## Plasma metabolites in wild-type and dystrophin-deficient mdx mice with and without mild scruff stress (Mus musculus, reversed-phase positive mode)

The mdx mouse carries a nonsense mutation in the dystrophin gene and is the standard model of Duchenne muscular dystrophy. It is unusually sensitive to handling stress, which can cause inactivity, low blood pressure and death. Adult male wild-type and mdx mice on a C57BL/10 background were either killed directly or given 30 minutes in an open-field cage, 30 seconds of scruff restraint by the loose neck skin and a further 30 minutes in the cage. After euthanasia with tribromoethanol, blood was taken by cardiac puncture, and plasma was analysed with a targeted panel of stress-related metabolites.

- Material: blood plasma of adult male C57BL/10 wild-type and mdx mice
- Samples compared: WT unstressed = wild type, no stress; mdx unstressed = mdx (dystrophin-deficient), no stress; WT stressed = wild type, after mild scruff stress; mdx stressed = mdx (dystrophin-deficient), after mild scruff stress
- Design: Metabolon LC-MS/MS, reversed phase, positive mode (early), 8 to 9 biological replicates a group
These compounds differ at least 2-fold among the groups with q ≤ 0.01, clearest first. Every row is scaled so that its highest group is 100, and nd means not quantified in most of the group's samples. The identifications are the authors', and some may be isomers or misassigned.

molecule,WT unstressed,mdx unstressed,WT stressed,mdx stressed
Carnosine,3,30,3,100
Taurine,30,49,28,100
N6-Carboxymethyllysine,22,54,21,100
Cysteinylglycine disulfide (tentative),34,100,30,49
5'-Methylthioadenosine,29,100,35,89
Glutathione disulfide,24,71,36,100
Trigonelline,70,96,44,100
Cysteine-glutathione disulfide,35,90,51,100
"N6,N6,N6-Trimethyllysine",43,100,41,96
Cysteine,25,58,22,100
Fructosyllysine,48,78,43,100
Xanthurenic acid,45,35,76,100

Carnosine, taurine and N6-carboxymethyllysine are highest in stressed mdx plasma. Carnosine, a histidine dipeptide stored mainly in skeletal muscle, stays low in both wild-type groups and is already raised in unstressed mdx mice, which points to leakage from fragile dystrophic muscle. Cysteine, oxidised glutathione and cysteine-glutathione disulfide also rise in mdx plasma, most of all after stress, consistent with a shift in thiol redox balance.